Title: Protein levels across six human melanoma cell lines (rows 1–156 of 5648)

Whole-cell proteomes were measured by label-free data-independent acquisition in six commercially available human melanoma cell lines. The supplier groups three of them (A375, G-361, SK-MEL-1) as primary-tumour lines and three (RPMI-7951, SH-4, SK-MEL-3) as metastasis-derived lines. The lines were grown in standard serum-containing media, either DMEM or RPMI depending on the line. Melanoma lines differ widely in how far they keep the melanocyte differentiation program, including pigment production, or switch to a more mesenchymal, invasive state.

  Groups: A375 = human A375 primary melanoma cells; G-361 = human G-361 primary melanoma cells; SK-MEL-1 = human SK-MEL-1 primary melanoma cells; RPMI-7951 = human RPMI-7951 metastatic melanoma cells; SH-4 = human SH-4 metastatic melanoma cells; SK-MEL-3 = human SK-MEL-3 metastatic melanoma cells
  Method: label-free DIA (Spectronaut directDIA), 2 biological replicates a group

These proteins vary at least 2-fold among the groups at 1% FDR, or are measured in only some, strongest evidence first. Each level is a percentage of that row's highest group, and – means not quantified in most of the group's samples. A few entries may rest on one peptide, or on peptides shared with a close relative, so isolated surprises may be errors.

  GALNT14  A375 = 9, G-361 = 3, SK-MEL-1 = <1, RPMI-7951 = <1, SH-4 = <1, SK-MEL-3 = 100
  HLA-DRA  A375 = 100, G-361 = <1, SK-MEL-1 = –, RPMI-7951 = 28, SH-4 = <1, SK-MEL-3 = 51
  SLC26A11  A375 = 23, G-361 = 28, SK-MEL-1 = 51, RPMI-7951 = <1, SH-4 = 28, SK-MEL-3 = 100
  TMEM163  A375 = –, G-361 = 1, SK-MEL-1 = 100, RPMI-7951 = 3, SH-4 = <1, SK-MEL-3 = <1
  OCA2  A375 = –, G-361 = 36, SK-MEL-1 = –, RPMI-7951 = –, SH-4 = <1, SK-MEL-3 = 100
  RUNX2  A375 = 28, G-361 = 5, SK-MEL-1 = 75, RPMI-7951 = 100, SH-4 = –, SK-MEL-3 = <1
  CNTN1  A375 = 18, G-361 = 26, SK-MEL-1 = 100, RPMI-7951 = 8, SH-4 = 9, SK-MEL-3 = <1
  HLA-DPB1  A375 = 100, G-361 = <1, SK-MEL-1 = –, RPMI-7951 = 36, SH-4 = –, SK-MEL-3 = 41
  SLC45A2  A375 = <1, G-361 = 46, SK-MEL-1 = 100, RPMI-7951 = 61, SH-4 = 28, SK-MEL-3 = 52
  GRAMD2B  A375 = 5, G-361 = 26, SK-MEL-1 = 34, RPMI-7951 = 100, SH-4 = <1, SK-MEL-3 = 37
  MICAL2  A375 = <1, G-361 = 2, SK-MEL-1 = 100, RPMI-7951 = 43, SH-4 = 3, SK-MEL-3 = 5
  CLMP  A375 = 32, G-361 = 12, SK-MEL-1 = 51, RPMI-7951 = 100, SH-4 = <1, SK-MEL-3 = –
  TPCN2  A375 = 6, G-361 = 6, SK-MEL-1 = <1, RPMI-7951 = 11, SH-4 = 11, SK-MEL-3 = 100
  NDN  A375 = 5, G-361 = 100, SK-MEL-1 = 25, RPMI-7951 = 10, SH-4 = <1, SK-MEL-3 = 29
  PMEL  A375 = <1, G-361 = 100, SK-MEL-1 = 10, RPMI-7951 = <1, SH-4 = 18, SK-MEL-3 = 91
  PRAG1  A375 = <1, G-361 = 15, SK-MEL-1 = 100, RPMI-7951 = 36, SH-4 = 6, SK-MEL-3 = 27
  LPAR1  A375 = 5, G-361 = 11, SK-MEL-1 = 14, RPMI-7951 = 100, SH-4 = <1, SK-MEL-3 = 2
  SHB  A375 = 100, G-361 = 58, SK-MEL-1 = 19, RPMI-7951 = 57, SH-4 = <1, SK-MEL-3 = <1
  BNC2  A375 = <1, G-361 = 55, SK-MEL-1 = 33, RPMI-7951 = 19, SH-4 = 100, SK-MEL-3 = 46
  ANXA1  A375 = 100, G-361 = <1, SK-MEL-1 = <1, RPMI-7951 = 39, SH-4 = 21, SK-MEL-3 = 15
  HPGD  A375 = –, G-361 = 34, SK-MEL-1 = 100, RPMI-7951 = –, SH-4 = <1, SK-MEL-3 = 32
  RASSF2  A375 = <1, G-361 = 61, SK-MEL-1 = 40, RPMI-7951 = <1, SH-4 = –, SK-MEL-3 = 100
  HLA-DQB1  A375 = 100, G-361 = <1, SK-MEL-1 = –, RPMI-7951 = –, SH-4 = –, SK-MEL-3 = –
  RCN3  A375 = 11, G-361 = 71, SK-MEL-1 = <1, RPMI-7951 = 100, SH-4 = <1, SK-MEL-3 = 3
  GLIPR1  A375 = –, G-361 = 4, SK-MEL-1 = <1, RPMI-7951 = 100, SH-4 = –, SK-MEL-3 = –
  CTNNA2  A375 = –, G-361 = 52, SK-MEL-1 = 100, RPMI-7951 = <1, SH-4 = –, SK-MEL-3 = –
  MAGEA1  A375 = 20, G-361 = 100, SK-MEL-1 = 3, RPMI-7951 = –, SH-4 = –, SK-MEL-3 = <1
  TRERF1  A375 = 39, G-361 = 74, SK-MEL-1 = 12, RPMI-7951 = 100, SH-4 = 36, SK-MEL-3 = <1
  HDHD3  A375 = 20, G-361 = 100, SK-MEL-1 = 16, RPMI-7951 = 14, SH-4 = 43, SK-MEL-3 = <1
  CT45A10  A375 = 100, G-361 = –, SK-MEL-1 = –, RPMI-7951 = –, SH-4 = –, SK-MEL-3 = <1
  SERPINH1  A375 = 18, G-361 = <1, SK-MEL-1 = 3, RPMI-7951 = 100, SH-4 = 13, SK-MEL-3 = 19
  JAG1  A375 = <1, G-361 = 51, SK-MEL-1 = –, RPMI-7951 = 18, SH-4 = –, SK-MEL-3 = 100
  ZNF521  A375 = 91, G-361 = 100, SK-MEL-1 = 43, RPMI-7951 = 42, SH-4 = –, SK-MEL-3 = <1
  KLHL5  A375 = 6, G-361 = 30, SK-MEL-1 = 100, RPMI-7951 = –, SH-4 = 5, SK-MEL-3 = <1
  CTAG2  A375 = –, G-361 = 100, SK-MEL-1 = 6, RPMI-7951 = –, SH-4 = <1, SK-MEL-3 = –
  VASN  A375 = –, G-361 = <1, SK-MEL-1 = 8, RPMI-7951 = 100, SH-4 = –, SK-MEL-3 = –
  CAPS  A375 = 18, G-361 = <1, SK-MEL-1 = 100, RPMI-7951 = <1, SH-4 = <1, SK-MEL-3 = <1
  MLANA  A375 = <1, G-361 = 100, SK-MEL-1 = 72, RPMI-7951 = 3, SH-4 = 65, SK-MEL-3 = 90
  ZNF114  A375 = –, G-361 = 36, SK-MEL-1 = 100, RPMI-7951 = <1, SH-4 = 67, SK-MEL-3 = 15
  CD74  A375 = 100, G-361 = <1, SK-MEL-1 = <1, RPMI-7951 = 20, SH-4 = 3, SK-MEL-3 = 9
  PSMD5  A375 = 100, G-361 = 100, SK-MEL-1 = 24, RPMI-7951 = 71, SH-4 = <1, SK-MEL-3 = 29
  TGM2  A375 = 13, G-361 = 5, SK-MEL-1 = <1, RPMI-7951 = 100, SH-4 = 6, SK-MEL-3 = <1
  GNG5  A375 = 37, G-361 = 35, SK-MEL-1 = <1, RPMI-7951 = 100, SH-4 = 58, SK-MEL-3 = 79
  S100A1  A375 = 49, G-361 = 16, SK-MEL-1 = 4, RPMI-7951 = 3, SH-4 = 100, SK-MEL-3 = <1
  PLAU  A375 = 6, G-361 = 4, SK-MEL-1 = 16, RPMI-7951 = 100, SH-4 = –, SK-MEL-3 = <1
  QPRT  A375 = <1, G-361 = 25, SK-MEL-1 = 20, RPMI-7951 = 11, SH-4 = <1, SK-MEL-3 = 100
  SQOR  A375 = 19, G-361 = 63, SK-MEL-1 = 34, RPMI-7951 = 100, SH-4 = <1, SK-MEL-3 = <1
  GSTM3  A375 = 22, G-361 = 45, SK-MEL-1 = 4, RPMI-7951 = 74, SH-4 = <1, SK-MEL-3 = 100
  H1-5  A375 = 32, G-361 = 16, SK-MEL-1 = 65, RPMI-7951 = 100, SH-4 = <1, SK-MEL-3 = 36
  B9D1  A375 = 100, G-361 = <1, SK-MEL-1 = –, RPMI-7951 = <1, SH-4 = –, SK-MEL-3 = 13
  S100A4  A375 = 100, G-361 = <1, SK-MEL-1 = <1, RPMI-7951 = 90, SH-4 = <1, SK-MEL-3 = <1
  FSCN1  A375 = 100, G-361 = <1, SK-MEL-1 = 42, RPMI-7951 = 57, SH-4 = <1, SK-MEL-3 = 9
  GXYLT2  A375 = 17, G-361 = 9, SK-MEL-1 = 3, RPMI-7951 = 100, SH-4 = <1, SK-MEL-3 = 5
  PAGE5  A375 = 100, G-361 = 1, SK-MEL-1 = <1, RPMI-7951 = 6, SH-4 = <1, SK-MEL-3 = <1
  ALDH1A3  A375 = 35, G-361 = 1, SK-MEL-1 = 100, RPMI-7951 = 7, SH-4 = 51, SK-MEL-3 = <1
  VGF  A375 = 19, G-361 = 100, SK-MEL-1 = 2, RPMI-7951 = <1, SH-4 = 4, SK-MEL-3 = 21
  NGFR  A375 = 6, G-361 = 5, SK-MEL-1 = –, RPMI-7951 = 100, SH-4 = <1, SK-MEL-3 = 14
  FCRLA  A375 = 100, G-361 = 100, SK-MEL-1 = <1, RPMI-7951 = 28, SH-4 = 78, SK-MEL-3 = 16
  KCTD12  A375 = 6, G-361 = 11, SK-MEL-1 = 42, RPMI-7951 = 100, SH-4 = 1, SK-MEL-3 = 23
  CPVL  A375 = 1, G-361 = 61, SK-MEL-1 = 48, RPMI-7951 = 4, SH-4 = 10, SK-MEL-3 = 100
  S100A16  A375 = 100, G-361 = 4, SK-MEL-1 = 3, RPMI-7951 = 77, SH-4 = 33, SK-MEL-3 = 1
  PLCB4  A375 = 2, G-361 = 7, SK-MEL-1 = 18, RPMI-7951 = 4, SH-4 = 100, SK-MEL-3 = <1
  COL6A1  A375 = 2, G-361 = 1, SK-MEL-1 = 1, RPMI-7951 = 100, SH-4 = 1, SK-MEL-3 = 8
  ACTA2  A375 = 3, G-361 = 2, SK-MEL-1 = 3, RPMI-7951 = 9, SH-4 = 100, SK-MEL-3 = 1
  PHGDH  A375 = 100, G-361 = 80, SK-MEL-1 = 41, RPMI-7951 = 58, SH-4 = 65, SK-MEL-3 = <1
  S100A6  A375 = 100, G-361 = 22, SK-MEL-1 = 5, RPMI-7951 = 50, SH-4 = 11, SK-MEL-3 = <1
  FN3K  A375 = <1, G-361 = 35, SK-MEL-1 = 100, RPMI-7951 = 2, SH-4 = 28, SK-MEL-3 = 31
  DNAJC25  A375 = 16, G-361 = 100, SK-MEL-1 = 6, RPMI-7951 = 43, SH-4 = <1, SK-MEL-3 = –
  STRA6  A375 = 35, G-361 = 22, SK-MEL-1 = 18, RPMI-7951 = 100, SH-4 = –, SK-MEL-3 = <1
  APOE  A375 = 2, G-361 = 19, SK-MEL-1 = 100, RPMI-7951 = 5, SH-4 = 15, SK-MEL-3 = 28
  IL13RA2  A375 = 100, G-361 = –, SK-MEL-1 = –, RPMI-7951 = 5, SH-4 = –, SK-MEL-3 = <1
  TRAF1  A375 = 100, G-361 = <1, SK-MEL-1 = 24, RPMI-7951 = 5, SH-4 = 4, SK-MEL-3 = 3
  TMSB4X  A375 = 10, G-361 = 9, SK-MEL-1 = 14, RPMI-7951 = 100, SH-4 = 4, SK-MEL-3 = <1
  CRIP2  A375 = 57, G-361 = 3, SK-MEL-1 = 12, RPMI-7951 = 100, SH-4 = 1, SK-MEL-3 = 2
  TBX3  A375 = 68, G-361 = 5, SK-MEL-1 = 8, RPMI-7951 = 100, SH-4 = <1, SK-MEL-3 = 10
  RENBP  A375 = 2, G-361 = 12, SK-MEL-1 = 65, RPMI-7951 = 1, SH-4 = 79, SK-MEL-3 = 100
  COL4A2  A375 = 87, G-361 = 38, SK-MEL-1 = 1, RPMI-7951 = 100, SH-4 = 33, SK-MEL-3 = 43
  PNP  A375 = 100, G-361 = 28, SK-MEL-1 = 77, RPMI-7951 = 35, SH-4 = 59, SK-MEL-3 = 1
  LONRF2  A375 = 31, G-361 = 55, SK-MEL-1 = 62, RPMI-7951 = 87, SH-4 = 100, SK-MEL-3 = 1
  BIN1  A375 = 2, G-361 = 37, SK-MEL-1 = 36, RPMI-7951 = 100, SH-4 = 52, SK-MEL-3 = 4
  ITGA3  A375 = 27, G-361 = 4, SK-MEL-1 = 2, RPMI-7951 = 100, SH-4 = 13, SK-MEL-3 = 3
  CTSZ  A375 = 53, G-361 = 61, SK-MEL-1 = 2, RPMI-7951 = 100, SH-4 = 80, SK-MEL-3 = 37
  PALM2AKAP2  A375 = 27, G-361 = 42, SK-MEL-1 = 17, RPMI-7951 = 100, SH-4 = 16, SK-MEL-3 = 2
  ISG15  A375 = 1, G-361 = 4, SK-MEL-1 = 2, RPMI-7951 = 9, SH-4 = 6, SK-MEL-3 = 100
  SQSTM1  A375 = 5, G-361 = 5, SK-MEL-1 = 5, RPMI-7951 = 2, SH-4 = 7, SK-MEL-3 = 100
  ECM1  A375 = 2, G-361 = 19, SK-MEL-1 = 12, RPMI-7951 = 21, SH-4 = 55, SK-MEL-3 = 100
  MACROD1  A375 = 100, G-361 = 28, SK-MEL-1 = 43, RPMI-7951 = 61, SH-4 = 25, SK-MEL-3 = <1
  FZD6  A375 = 38, G-361 = 47, SK-MEL-1 = 65, RPMI-7951 = 55, SH-4 = 100, SK-MEL-3 = 1
  GPR143  A375 = –, G-361 = 24, SK-MEL-1 = 80, RPMI-7951 = <1, SH-4 = 100, SK-MEL-3 = 56
  CTSD  A375 = 3, G-361 = 29, SK-MEL-1 = 100, RPMI-7951 = 15, SH-4 = 13, SK-MEL-3 = 77
  CAPG  A375 = 26, G-361 = 100, SK-MEL-1 = 50, RPMI-7951 = 3, SH-4 = 8, SK-MEL-3 = <1
  CKB  A375 = 20, G-361 = 100, SK-MEL-1 = 73, RPMI-7951 = 13, SH-4 = 3, SK-MEL-3 = 2
  NAPRT  A375 = 60, G-361 = 3, SK-MEL-1 = 55, RPMI-7951 = 95, SH-4 = 89, SK-MEL-3 = 100
  RTN2  A375 = 33, G-361 = 9, SK-MEL-1 = 14, RPMI-7951 = 100, SH-4 = 55, SK-MEL-3 = 1
  ASS1  A375 = <1, G-361 = 5, SK-MEL-1 = 2, RPMI-7951 = 100, SH-4 = <1, SK-MEL-3 = <1
  AKR1C1  A375 = 73, G-361 = 3, SK-MEL-1 = <1, RPMI-7951 = 100, SH-4 = 2, SK-MEL-3 = 5
  NDRG1  A375 = 28, G-361 = 3, SK-MEL-1 = 39, RPMI-7951 = 100, SH-4 = 2, SK-MEL-3 = 2
  MYEF2  A375 = 22, G-361 = 43, SK-MEL-1 = 100, RPMI-7951 = 32, SH-4 = <1, SK-MEL-3 = 18
  MYO1D  A375 = 9, G-361 = 45, SK-MEL-1 = 100, RPMI-7951 = 19, SH-4 = 24, SK-MEL-3 = 2
  CLEC11A  A375 = <1, G-361 = –, SK-MEL-1 = 100, RPMI-7951 = 75, SH-4 = 45, SK-MEL-3 = 41
  C11orf96  A375 = 2, G-361 = 100, SK-MEL-1 = 15, RPMI-7951 = –, SH-4 = 2, SK-MEL-3 = 1
  PLEKHB2  A375 = 2, G-361 = 44, SK-MEL-1 = 47, RPMI-7951 = 4, SH-4 = 33, SK-MEL-3 = 100
  DPP7  A375 = 51, G-361 = 100, SK-MEL-1 = 72, RPMI-7951 = 41, SH-4 = 64, SK-MEL-3 = 3
  GDF15  A375 = 2, G-361 = 35, SK-MEL-1 = 100, RPMI-7951 = 2, SH-4 = 8, SK-MEL-3 = 2
  GALM  A375 = –, G-361 = 2, SK-MEL-1 = –, RPMI-7951 = 85, SH-4 = 100, SK-MEL-3 = <1
  SPRY4  A375 = 82, G-361 = 3, SK-MEL-1 = 100, RPMI-7951 = 8, SH-4 = 65, SK-MEL-3 = 6
  DOCK11  A375 = 39, G-361 = 28, SK-MEL-1 = 45, RPMI-7951 = 100, SH-4 = <1, SK-MEL-3 = 26
  OAS2  A375 = 1, G-361 = <1, SK-MEL-1 = <1, RPMI-7951 = 17, SH-4 = <1, SK-MEL-3 = 100
  SEC14L1  A375 = 3, G-361 = 5, SK-MEL-1 = 87, RPMI-7951 = 4, SH-4 = 100, SK-MEL-3 = 9
  SERPINA3  A375 = 100, G-361 = 3, SK-MEL-1 = –, RPMI-7951 = <1, SH-4 = 47, SK-MEL-3 = <1
  TIMP2  A375 = 3, G-361 = 45, SK-MEL-1 = 57, RPMI-7951 = 16, SH-4 = 41, SK-MEL-3 = 100
  TBC1D4  A375 = 15, G-361 = 10, SK-MEL-1 = 33, RPMI-7951 = 8, SH-4 = 100, SK-MEL-3 = 3
  INPP5F  A375 = 100, G-361 = 5, SK-MEL-1 = 26, RPMI-7951 = 3, SH-4 = 61, SK-MEL-3 = 6
  TPD52L1  A375 = 100, G-361 = 13, SK-MEL-1 = 59, RPMI-7951 = 7, SH-4 = 5, SK-MEL-3 = 2
  ANKS1A  A375 = 2, G-361 = 7, SK-MEL-1 = 71, RPMI-7951 = 3, SH-4 = 100, SK-MEL-3 = 7
  ASB15  A375 = 2, G-361 = 15, SK-MEL-1 = 100, RPMI-7951 = 2, SH-4 = 19, SK-MEL-3 = 17
  ERO1B  A375 = 100, G-361 = 6, SK-MEL-1 = 9, RPMI-7951 = 13, SH-4 = 3, SK-MEL-3 = 16
  NT5DC3  A375 = 13, G-361 = 18, SK-MEL-1 = 11, RPMI-7951 = 3, SH-4 = 100, SK-MEL-3 = 60
  RAB38  A375 = 5, G-361 = 85, SK-MEL-1 = 100, RPMI-7951 = 2, SH-4 = 98, SK-MEL-3 = 83
  HSPB8  A375 = 6, G-361 = 63, SK-MEL-1 = 100, RPMI-7951 = 2, SH-4 = 32, SK-MEL-3 = 56
  NXN  A375 = 3, G-361 = 13, SK-MEL-1 = 100, RPMI-7951 = 19, SH-4 = 34, SK-MEL-3 = 15
  OXCT1  A375 = 57, G-361 = 49, SK-MEL-1 = 100, RPMI-7951 = 61, SH-4 = 2, SK-MEL-3 = 63
  SLAMF1  A375 = 61, G-361 = 94, SK-MEL-1 = 25, RPMI-7951 = 100, SH-4 = <1, SK-MEL-3 = 49
  NIBAN1  A375 = 57, G-361 = 3, SK-MEL-1 = 56, RPMI-7951 = 100, SH-4 = 73, SK-MEL-3 = 2
  RBPMS2  A375 = 22, G-361 = 15, SK-MEL-1 = 100, RPMI-7951 = 2, SH-4 = 81, SK-MEL-3 = 5
  ASAH1  A375 = 4, G-361 = 20, SK-MEL-1 = 56, RPMI-7951 = 6, SH-4 = 31, SK-MEL-3 = 100
  SLC27A3  A375 = <1, G-361 = 100, SK-MEL-1 = 2, RPMI-7951 = 2, SH-4 = 67, SK-MEL-3 = 2
  RAB27B  A375 = 2, G-361 = 47, SK-MEL-1 = 100, RPMI-7951 = 7, SH-4 = 26, SK-MEL-3 = 40
  KYNU  A375 = 100, G-361 = 5, SK-MEL-1 = 2, RPMI-7951 = 17, SH-4 = 2, SK-MEL-3 = 74
  TP53  A375 = 5, G-361 = 10, SK-MEL-1 = 6, RPMI-7951 = <1, SH-4 = 1, SK-MEL-3 = 100
  THY1  A375 = –, G-361 = 1, SK-MEL-1 = <1, RPMI-7951 = 100, SH-4 = –, SK-MEL-3 = –
  TMSB15A/TMSB15B  A375 = 1, G-361 = 19, SK-MEL-1 = 100, RPMI-7951 = 8, SH-4 = 37, SK-MEL-3 = 17
  PSMB10  A375 = 10, G-361 = 3, SK-MEL-1 = 5, RPMI-7951 = 100, SH-4 = 12, SK-MEL-3 = 26
  FAM169A  A375 = 77, G-361 = 20, SK-MEL-1 = 100, RPMI-7951 = 2, SH-4 = 40, SK-MEL-3 = 12
  CYGB  A375 = 1, G-361 = 73, SK-MEL-1 = 100, RPMI-7951 = 5, SH-4 = 42, SK-MEL-3 = 3
  GPRC5A  A375 = 100, G-361 = 14, SK-MEL-1 = 35, RPMI-7951 = 14, SH-4 = 6, SK-MEL-3 = 2
  FABP3  A375 = <1, G-361 = 1, SK-MEL-1 = 100, RPMI-7951 = 1, SH-4 = <1, SK-MEL-3 = 6
  WFS1  A375 = 2, G-361 = 5, SK-MEL-1 = 100, RPMI-7951 = 7, SH-4 = 5, SK-MEL-3 = 14
  NOL3  A375 = 48, G-361 = 11, SK-MEL-1 = 41, RPMI-7951 = 56, SH-4 = 3, SK-MEL-3 = 100
  PLOD2  A375 = 7, G-361 = 4, SK-MEL-1 = 8, RPMI-7951 = 100, SH-4 = 10, SK-MEL-3 = 8
  PPM1H  A375 = 8, G-361 = 44, SK-MEL-1 = 100, RPMI-7951 = 3, SH-4 = 26, SK-MEL-3 = 68
  GLB1L  A375 = 18, G-361 = 4, SK-MEL-1 = 3, RPMI-7951 = 100, SH-4 = 30, SK-MEL-3 = 3
  GPNMB  A375 = 4, G-361 = 30, SK-MEL-1 = 22, RPMI-7951 = 7, SH-4 = 9, SK-MEL-3 = 100
  SLC37A2  A375 = 3, G-361 = 2, SK-MEL-1 = 2, RPMI-7951 = 36, SH-4 = 9, SK-MEL-3 = 100
  SNCA  A375 = 6, G-361 = 44, SK-MEL-1 = 100, RPMI-7951 = 3, SH-4 = 30, SK-MEL-3 = 83
  HPDL  A375 = 100, G-361 = 57, SK-MEL-1 = 20, RPMI-7951 = 12, SH-4 = 3, SK-MEL-3 = 22
  PYGB  A375 = 100, G-361 = 21, SK-MEL-1 = 4, RPMI-7951 = 13, SH-4 = 34, SK-MEL-3 = 90
  FLNB  A375 = 35, G-361 = 48, SK-MEL-1 = 7, RPMI-7951 = 100, SH-4 = 5, SK-MEL-3 = 64
  MGST1  A375 = 30, G-361 = 12, SK-MEL-1 = 42, RPMI-7951 = 100, SH-4 = 1, SK-MEL-3 = <1
  MFGE8  A375 = 4, G-361 = 18, SK-MEL-1 = 100, RPMI-7951 = 8, SH-4 = 7, SK-MEL-3 = 77
  LAMB1  A375 = 33, G-361 = 19, SK-MEL-1 = 2, RPMI-7951 = 100, SH-4 = 6, SK-MEL-3 = 59
  MOCOS  A375 = 100, G-361 = 50, SK-MEL-1 = 4, RPMI-7951 = 13, SH-4 = 3, SK-MEL-3 = 48
  SDCBP2  A375 = 2, G-361 = 38, SK-MEL-1 = 56, RPMI-7951 = 4, SH-4 = 75, SK-MEL-3 = 100
  MGLL  A375 = 16, G-361 = 16, SK-MEL-1 = 12, RPMI-7951 = 100, SH-4 = <1, SK-MEL-3 = 4
  IFIT3  A375 = 7, G-361 = 5, SK-MEL-1 = 11, RPMI-7951 = 36, SH-4 = 30, SK-MEL-3 = 100
  MGMT  A375 = 50, G-361 = 100, SK-MEL-1 = 80, RPMI-7951 = 15, SH-4 = 3, SK-MEL-3 = 7

Melanosome and pigmentation proteins vary strongly between lines: PMEL is highest in G-361 and SK-MEL-3 and lowest in A375 and RPMI-7951, and OCA2 peaks in SK-MEL-3. HLA class II chains (HLA-DRA, HLA-DPB1, HLA-DQB1) are highest in A375, and RPMI-7951 leads for collagen-chaperone and mesenchymal-associated proteins such as SERPINH1, LPAR1 and RUNX2. The primary versus metastatic grouping follows the supplier's panels, and some of these lines were established from metastatic sites. Each line was measured in two culture dishes, so replicates reflect dish-to-dish variation within one line, and each group represents a single tumour of origin.